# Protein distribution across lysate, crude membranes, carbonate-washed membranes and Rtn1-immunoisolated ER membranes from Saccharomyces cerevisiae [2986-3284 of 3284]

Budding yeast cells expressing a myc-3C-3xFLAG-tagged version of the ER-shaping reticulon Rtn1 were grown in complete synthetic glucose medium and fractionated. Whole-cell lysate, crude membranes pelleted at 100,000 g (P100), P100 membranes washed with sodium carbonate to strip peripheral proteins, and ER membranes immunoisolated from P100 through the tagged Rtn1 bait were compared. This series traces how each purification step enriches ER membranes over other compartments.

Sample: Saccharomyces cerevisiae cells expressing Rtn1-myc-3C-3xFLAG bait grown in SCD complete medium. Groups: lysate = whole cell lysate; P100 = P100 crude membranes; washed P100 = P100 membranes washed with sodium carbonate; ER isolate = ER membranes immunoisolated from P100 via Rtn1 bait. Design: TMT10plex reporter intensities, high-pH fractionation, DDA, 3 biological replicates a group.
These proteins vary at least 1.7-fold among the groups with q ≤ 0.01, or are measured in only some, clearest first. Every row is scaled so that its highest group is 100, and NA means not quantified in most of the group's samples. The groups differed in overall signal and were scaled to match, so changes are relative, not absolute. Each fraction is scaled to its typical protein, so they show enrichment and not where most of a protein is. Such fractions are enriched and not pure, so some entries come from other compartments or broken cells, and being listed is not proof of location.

symbol	description	lysate	P100	washed P100	ER isolate
CKB2	Casein kinase II subunit beta'	100	97	53	75
DIP2	U3 small nucleolar RNA-associated protein 12	53	100	45	69
SGF73	SAGA complex subunit SGF73	68	100	51	61
VMA8	V-type proton ATPase subunit D	72	53	100	78
COB	Cytochrome b	45	49	100	52
TIF4631	Eukaryotic initiation factor 4F subunit p150	100	97	67	55
SSL1	General transcription and DNA repair factor IIH subunit SSL1	91	100	81	50
RRP12	Ribosomal RNA-processing protein 12	52	67	100	63
URA7	CTP synthase 1	100	41	44	42
SMC5	Structural maintenance of chromosomes protein 5	52	100	56	90
UTP7	U3 small nucleolar RNA-associated protein 7	49	100	90	93
PAN3	PAN2-PAN3 deadenylation complex subunit PAN3	100	99	82	55
HIR1	Protein HIR1	71	100	67	47
SEC7	ADP-ribosylation factor guanine nucleotide-exchange factor SEC7	53	49	85	100
YNL208W	Uncharacterized protein YNL208W	68	39	82	100
MRP4	Small ribosomal subunit protein uS2m	73	100	62	47
KOG1	Target of rapamycin complex 1 subunit KOG1	51	100	91	62
UBC4	Ubiquitin-conjugating enzyme E2 4	53	42	100	43
ATP12	Protein ATP12, mitochondrial	100	70	74	42
ECM21	Protein ECM21	54	100	64	92
APM3	AP-3 complex subunit mu	54	61	67	100
DHR2	Probable ATP-dependent RNA helicase DHR2	50	81	100	64
PAN2	PAN2-PAN3 deadenylation complex catalytic subunit PAN2	96	100	87	49
WHI3	Protein WHI3	92	100	81	51
SSN3	Meiotic mRNA stability protein kinase SSN3	57	98	100	27
NUP100	Nucleoporin NUP100/NSP100	84	100	52	58
LTE1	Guanine nucleotide exchange factor LTE1	58	100	86	51
MDM32	Mitochondrial distribution and morphology protein 32	44	53	95	100
IRC20	Uncharacterized ATP-dependent helicase IRC20	68	65	100	46
UTP21	U3 small nucleolar RNA-associated protein 21	48	100	47	79
ALY1	Arrestin-related trafficking adapter 6	79	100	54	40
YJR011C	Uncharacterized protein YJR011C	51	100	79	91
RMT2	Protein arginine N-methyltransferase 2	100	40	58	53
TRM732	tRNA (32-2'-O)-methyltransferase regulator TRM732	100	55	95	72
GIP3	GLC7-interacting protein 3	62	100	53	56
SYF1	Pre-mRNA-splicing factor SYF1	69	100	73	46
YPP1	Cargo-transport protein YPP1	48	73	66	100
POP8	Ribonucleases P/MRP protein subunit POP8	54	66	100	48
PTC5	[Pyruvate dehydrogenase [acetyl-transferring]]-phosphatase 1, mitochondrial	91	100	56	86
DCC1	Sister chromatid cohesion protein DCC1	86	100	55	47
DPH6	Diphthine--ammonia ligase	100	41	75	62
NMD3	60S ribosomal export protein NMD3	46	100	55	30
PEX6	Peroxisomal ATPase PEX6	48	65	100	57
CDC40	Pre-mRNA-processing factor 17	48	64	63	100
GCN20	Protein GCN20	98	100	54	68
UBR1	E3 ubiquitin-protein ligase UBR1	100	50	51	43
PCL6	PHO85 cyclin-6	55	75	68	100
RFA3	Replication factor A protein 3	100	54	68	44
VPS13	Intermembrane lipid transfer protein VPS13	57	82	100	72
STE11	Serine/threonine-protein kinase STE11	48	57	100	48
APC1	Anaphase-promoting complex subunit 1	64	92	100	56
NOP12	Nucleolar protein 12	53	74	44	100
RPI1	Negative RAS protein regulator protein	54	71	100	84
IRC5	Uncharacterized ATP-dependent helicase IRC5	52	56	72	100
YOR022C	Probable phospholipase YOR022C, mitochondrial	100	76	83	42
DBF4	DDK kinase regulatory subunit DBF4	45	100	85	65
CKB1	Casein kinase II subunit beta	100	78	54	92
SKO1	CRE-binding bZIP protein SKO1	55	59	40	100
INP52	Polyphosphatidylinositol phosphatase INP52	63	100	56	49
PSK1	Serine/threonine-protein kinase PSK1	71	55	100	82
HTD2	Hydroxyacyl-thioester dehydratase type 2, mitochondrial	69	100	49	32
UME6	Transcriptional regulatory protein UME6	60	72	50	100
PIB1	E3 ubiquitin-protein ligase PIB1	100	58	50	76
NNF1	Kinetochore-associated protein NNF1	100	65	60	45
TRX2	Thioredoxin-2	100	72	89	53
BAS1	Myb-like DNA-binding protein BAS1	100	75	47	78
RAM2	Protein farnesyltransferase/geranylgeranyltransferase type-1 subunit alpha	100	47	63	86
BEM3	GTPase-activating protein BEM3	56	85	100	77
STU2	Protein STU2	56	100	77	68
YMR265C	Uncharacterized protein YMR265C	64	81	100	52
PKH2	Serine/threonine-protein kinase PKH2	54	81	84	100
YKR018C	IML2-like protein YKR018C	99	55	100	89
YHL018W	Putative pterin-4-alpha-carbinolamine dehydratase	81	100	39	96
RAV1	Regulator of V-ATPase in vacuolar membrane protein 1	65	99	100	54
KTI12	Protein KTI12	100	66	53	59
RGD3	Rho-GTPase-activating protein RGD3	57	100	78	56
AMN1	Antagonist of mitotic exit network protein 1	47	69	100	93
TAF3	Transcription initiation factor TFIID subunit 3	100	95	47	43
JSN1	Protein JSN1	59	55	60	100
RSC6	Chromatin structure-remodeling complex protein RSC6	100	69	49	64
JIP4	Uncharacterized protein JIP4	49	100	51	85
BER1	SRR1-like protein BER1	70	75	46	100
TCM62	Mitochondrial chaperone TCM62	53	58	90	100
DUN1	DNA damage response protein kinase DUN1	53	79	100	79
SDS3	Transcriptional regulatory protein SDS3	100	68	35	46
ICP55	Intermediate cleaving peptidase 55	100	60	50	46
ROK1	ATP-dependent RNA helicase ROK1	55	100	64	67
MGM1	Dynamin-like GTPase MGM1, mitochondrial	54	74	85	100
KIC1	Serine/threonine-protein kinase KIC1	56	88	100	77
RPT1	26S proteasome regulatory subunit 7 homolog	100	56	81	79
UBC13	Ubiquitin-conjugating enzyme E2 13	100	56	82	46
PSE1	Importin subunit beta-3	100	50	76	68
MDR1	GTPase-activating protein GYP2	76	100	83	49
TFB4	General transcription and DNA repair factor IIH subunit TFB4	72	100	65	47
LEU9	2-isopropylmalate synthase 2, mitochondrial	100	51	64	69
SQS1	Protein SQS1	45	53	100	55
HOG1	Mitogen-activated protein kinase HOG1	100	50	93	90
APS2	AP-2 complex subunit sigma	55	90	57	100
DUG2	Probable di- and tripeptidase DUG2	100	43	50	75
DYN2	Dynein light chain 1, cytoplasmic	100	98	49	69
TAF8	Transcription initiation factor TFIID subunit 8	100	74	60	45
YKL023W	Uncharacterized protein YKL023W	97	100	96	45
HSU1	Homocysteine/cysteine synthase	79	45	70	100
SPN1	Transcription factor SPN1	97	100	60	50
DOM34	Protein DOM34	58	100	82	56
RET1	DNA-directed RNA polymerase III subunit RPC2	85	82	100	55
ACK1	Activator of C kinase protein 1	57	97	100	87
CSE1	Importin alpha re-exporter	90	48	85	100
UFD2	E4 ubiquitin-protein ligase UFD2	100	56	67	62
YTA6	Probable 26S proteasome subunit YTA6	57	97	81	100
CTO1	Cold tolerance protein 1	50	72	100	73
TPD3	Protein phosphatase PP2A regulatory subunit A	100	71	79	54
SMC2	Structural maintenance of chromosomes protein 2	57	83	100	85
DPH1	2-(3-amino-3-carboxypropyl)histidine synthase subunit 1	100	52	46	37
SKI7	Superkiller protein 7	87	100	39	43
DSS4	Protein DSS4	59	60	56	100
BEM4	GTPase-GDP dissociation stimulator BEM4	100	51	77	65
RCN2	Regulator of calcineurin 2	100	52	78	55
PRP4	U4/U6 small nuclear ribonucleoprotein PRP4	100	57	57	46
MAP1	Methionine aminopeptidase 1	40	100	39	32
HIT1	Protein HIT1	61	100	50	47
HDA3	HDA1 complex subunit 3	88	100	75	53
NUP120	Nucleoporin NUP120	88	57	100	99
CCL1	Cyclin CCL1	100	90	87	56
VPS30	Vacuolar protein sorting-associated protein 30	55	100	73	78
PIH1	Protein interacting with Hsp90 1	100	89	71	54
SHY1	Cytochrome oxidase assembly protein SHY1	45	100	66	58
SOF1	Protein SOF1	51	100	74	65
SWC4	SWR1-complex protein 4	79	100	51	71
TUS1	Rho1 guanine nucleotide exchange factor TUS1	48	67	67	100
ALT2	Inactive alanine aminotransferase	76	52	100	85
YDL073W	UPF0592 protein YDL073W	48	58	57	100
CDC16	Anaphase-promoting complex subunit CDC16	72	100	100	53
ENP1	Essential nuclear protein 1	100	97	57	67
BNR1	BNI1-related protein 1	88	100	52	43
PSY4	Serine/threonine-protein phosphatase 4 regulatory subunit 2	53	83	100	49
YFH7	ATP-dependent kinase YFH7	50	53	100	81
YML037C	Uncharacterized protein YML037C	73	100	37	43
NSE4	Non-structural maintenance of chromosome element 4	66	100	47	62
BCP1	Protein BCP1	100	50	53	67
PBP2	PAB1-binding protein 2	83	100	84	37
SCW11	Probable family 17 glucosidase SCW11	100	48	86	36
EMW1	Essential for maintenance of the cell wall protein 1	100	54	88	62
CAF120	CCR4-NOT transcriptional complex subunit CAF120	54	100	67	88
MON1	Vacuolar fusion protein MON1	51	63	66	100
RRP8	25S rRNA (adenine(645)-N(1))-methyltransferase	56	100	61	62
PRP8	Pre-mRNA-splicing factor 8	70	74	100	56
PMD1	Negative regulator of sporulation PMD1	55	73	71	100
YML119W	Uncharacterized protein YML119W	76	100	100	57
PPA2	Inorganic pyrophosphatase, mitochondrial	75	91	55	100
HST2	NAD-dependent protein deacetylase HST2	100	50	47	47
FAR11	Factor arrest protein 11	50	66	57	100
TAL1	Transaldolase	91	53	100	88
DPB2	DNA polymerase epsilon subunit B	100	89	66	52
COX6	Cytochrome c oxidase subunit 6, mitochondrial	57	37	100	40
LYS20	Homocitrate synthase, cytosolic isozyme	76	93	100	46
TPS3	Trehalose synthase complex regulatory subunit TPS3	100	72	70	54
CDC7	Cell division control protein 7	50	65	100	72
POL5	rDNA transcriptional regulator POL5	72	100	57	54
SNP1	U1 small nuclear ribonucleoprotein 70 kDa homolog	100	99	57	50
CHC1	Clathrin heavy chain	100	56	80	79
HER1	HMG2-induced ER-remodeling protein 1	55	100	54	56
MPH1	ATP-dependent DNA helicase MPH1	52	55	100	60
SRY1	L-threo-3-hydroxyaspartate ammonia-lyase	58	56	100	69
ARL1	ADP-ribosylation factor-like protein 1	57	51	100	86
GCD6	Translation initiation factor eIF2B subunit epsilon	100	58	74	62
BMS1	Ribosome biogenesis protein BMS1	55	100	100	63
PRP21	Pre-mRNA-splicing factor PRP21	70	100	56	53
SET3	SET domain-containing protein 3	79	100	83	55
YER137C	Uncharacterized protein YEL137C	80	100	52	64
AFI1	ARF3-interacting protein 1	54	73	69	100
RTT109	Histone acetyltransferase RTT109	91	100	50	42
SFH1	Chromatin structure-remodeling complex subunit SFH1	100	87	58	56
TAF1	Transcription initiation factor TFIID subunit 1	69	89	100	55
UBA4	Adenylyltransferase and sulfurtransferase UBA4	63	100	82	34
COQ3	Ubiquinone biosynthesis O-methyltransferase, mitochondrial	50	73	100	70
EXO70	Exocyst complex component EXO70	57	100	69	99
YJU2	Splicing factor YJU2	76	100	55	69
YGL185C	Putative 2-hydroxyacid dehydrogenase YGL185C	74	100	84	35
KAP95	Importin subunit beta-1	100	54	71	55
UTP10	U3 small nucleolar RNA-associated protein 10	56	96	100	76
MRPL49	Large ribosomal subunit protein bL21m	42	68	100	41
BNI4	Protein BNI4	73	100	75	56
LYS21	Homocitrate synthase, mitochondrial	100	50	75	72
SUB2	ATP-dependent RNA helicase SUB2	100	66	75	56
YGR266W	Uncharacterized protein YGR266W	52	100	50	63
AIR2	Protein AIR2	55	100	54	73
SMC6	Structural maintenance of chromosomes protein 6	53	91	76	100
PRP22	Pre-mRNA-splicing factor ATP-dependent RNA helicase PRP22	100	82	79	48
NRM1	Transcription factor NRM1	56	100	87	87
YMR130W	Uncharacterized protein YMR130W	74	53	100	65
MHF1	Inner kinetochore subunit MHF1	100	41	41	59
SMY2	Protein SMY2	52	100	54	53
SAS3	Histone acetyltransferase SAS3	51	81	100	64
RPH1	DNA damage-responsive transcriptional repressor RPH1	71	100	53	66
RNH201	Ribonuclease H2 subunit A	72	89	53	100
SRO77	Lethal(2) giant larvae protein homolog SRO77	45	100	60	50
RTC1	Restriction of telomere capping protein 1	54	86	84	100
YPD1	Phosphorelay intermediate protein YPD1	92	56	100	56
SPC25	Kinetochore protein SPC25	100	81	71	51
PST2	Protoplast secreted protein 2	63	100	63	54
HSH49	Protein HSH49	93	100	44	73
PKH3	Serine/threonine-protein kinase PKH3	55	100	94	95
SBE22	Protein SBE22	54	100	77	63
NMD5	Nonsense-mediated mRNA decay protein 5	100	52	89	75
YKR070W	Mitochondrial hydrolase YKR070W	70	100	86	53
HST1	NAD-dependent protein deacetylase HST1	68	82	100	56
MET18	DNA repair/transcription protein MET18/MMS19	100	54	79	78
AMS1	Alpha-mannosidase	50	100	86	70
ACC1	Acetyl-CoA carboxylase	100	80	68	57
ARP6	Actin-like protein ARP6	100	77	72	47
PRR1	Serine/threonine-protein kinase PRR1	53	56	100	69
RPD3	Histone deacetylase RPD3	79	68	100	55
SAF1	SCF-associated factor 1	100	70	59	41
MTF2	Mitochondrial translation factor 2	100	85	83	55
NRP1	Putative RNA-binding protein involved in heterochromatin assembly	100	70	61	51
MOB2	CBK1 kinase activator protein MOB2	52	74	78	100
FKH2	Fork head protein homolog 2	100	89	75	55
ADR1	Regulatory protein ADR1	55	66	100	71
SEC1	Protein transport protein SEC1	56	100	56	92
HCS1	DNA polymerase alpha-associated DNA helicase A	55	87	56	100
DBP7	ATP-dependent RNA helicase DBP7	51	94	93	100
SUP35	Eukaryotic peptide chain release factor GTP-binding subunit	73	100	75	54
FHL1	Pre-rRNA-processing protein FHL1	97	79	56	100
MRPL51	Large ribosomal subunit protein mL43	57	100	52	98
SAP30	Transcriptional regulatory protein SAP30	92	100	53	90
ATS1	Protein KTI13	100	64	59	55
PRP18	Pre-mRNA-splicing factor 18	47	65	73	100
AIM10	Probable proline--tRNA ligase, mitochondrial	100	78	55	48
BUD4	Bud site selection protein 4	61	100	65	57
SSL2	General transcription and DNA repair factor IIH helicase/translocase subunit XPB/SSL2	100	93	89	52
MSH1	DNA mismatch repair protein MSH1, mitochondrial	56	85	100	73
OXP1	5-oxoprolinase	100	46	71	60
VPS20	Vacuolar protein sorting-associated protein 20	55	100	51	54
ATG34	Autophagy-related protein 34	100	100	68	55
YKL033W-A	Probable pseudouridine-5'-phosphatase YKL033W-A	100	47	79	50
HMS2	Probable transcription factor HMS2	53	76	100	82
CSM1	Monopolin complex subunit CSM1	84	100	48	86
VPS53	Vacuolar protein sorting-associated protein 53	57	100	77	65
ESL1	EST/SMG-like protein 1	50	58	100	68
RSA1	Ribosome assembly 1 protein	53	93	100	52
VPS33	Vacuolar protein sorting-associated protein 33	57	100	76	97
YOL036W	Uncharacterized protein YOL036W	59	65	57	100
DUS4	tRNA-dihydrouridine(20a/20b) synthase [NAD(P)+]	100	72	70	41
SAP185	SIT4-associating protein SAP185	100	53	86	84
OGG1	N-glycosylase/DNA lyase	70	66	100	57
SMC3	Structural maintenance of chromosomes protein 3	69	100	61	57
POP2	Poly(A) ribonuclease POP2	51	100	82	76
SNX4	Sorting nexin-4	70	100	45	74
SAN1	Protein SAN1	100	62	93	54
FMP41	Oxaloacetate tautomerase FMP41, mitochondrial	55	76	100	56
MET8	Siroheme biosynthesis protein MET8	100	60	57	67
VPS36	Vacuolar protein-sorting-associated protein 36	100	54	60	78
VMA5	V-type proton ATPase subunit C	97	57	100	68
RIM8	pH-response regulator protein palF/RIM8	71	100	57	91
RHB1	GTP-binding protein RHB1	84	54	100	93
RIM15	Serine/threonine-protein kinase RIM15	57	71	90	100
EFM2	Protein-lysine N-methyltransferase EFM2	65	47	100	60
TRS65	Trafficking protein particle complex II-specific subunit 65	56	100	85	66
MRPL8	Large ribosomal subunit protein bL17m	56	100	49	57
PIG2	GSY2-interacting protein PIG2	70	100	61	58
IQG1	Ras GTPase-activating-like protein IQG1	73	54	90	100
VPS28	Vacuolar protein sorting-associated protein 28	100	55	78	66
GZF3	Protein GZF3	84	100	57	96
ATG8	Autophagy-related protein 8	57	61	100	71
RPM2	Ribonuclease P protein component, mitochondrial	79	95	100	57
CIN2	Tubulin-specific chaperone C	95	77	100	53
SPC34	DASH complex subunit SPC34	78	100	58	49
JJJ2	J protein JJJ2	53	66	65	100
YLF2	Obg-like ATPase homolog	100	57	84	70
ELM1	Serine/threonine-protein kinase ELM1	57	100	78	96
MED7	Mediator of RNA polymerase II transcription subunit 7	100	80	88	54
XRS2	DNA repair protein XRS2	60	100	50	53
YGR127W	Uncharacterized protein YGR127W	100	48	85	60
CAB2	Phosphopantothenate--cysteine ligase CAB2	45	45	100	77
NIT3	Omega-amidase NIT3	100	51	89	91
VID22	Vacuolar import and degradation protein 22	100	51	71	55
MRT4	Ribosome assembly factor MRT4	54	100	70	73
YJL206C	Putative transcriptional regulatory protein YJL206C	49	66	100	58
APC4	Anaphase-promoting complex subunit 4	78	100	82	50
YAT2	Carnitine O-acetyltransferase YAT2	80	100	62	53
ALK2	Serine/threonine-protein kinase Haspin homolog ALK2	48	91	100	85
VAM7	Vacuolar morphogenesis protein 7	79	94	100	49
KAP114	Importin subunit beta-5	100	53	87	78
CTS1	Endochitinase	89	53	100	81
BLM10	Proteasome activator BLM10	100	57	63	50
PAM1	Protein PAM1	55	100	53	68
RVS161	Reduced viability upon starvation protein 161	56	75	69	100
EFG1	rRNA-processing protein EFG1	76	100	73	52
SND1	SRP-independent targeting protein 1	100	70	54	90
CLB2	G2/mitotic-specific cyclin-2	70	100	81	56
MSI1	Histone-binding protein MSI1	100	63	56	61
HER2	Glutamyl-tRNA(Gln) amidotransferase subunit A, mitochondrial	61	100	51	57
MRP13	Small ribosomal subunit protein mS27	70	100	56	84
CIN1	Chromosome instability protein 1	89	56	100	78
UBP8	Ubiquitin carboxyl-terminal hydrolase 8	57	100	55	58
PEA2	Protein PEA2	57	92	81	100
RAD2	DNA repair protein RAD2	91	87	100	57
UTH1	Probable secreted beta-glucosidase UTH1	100	57	95	59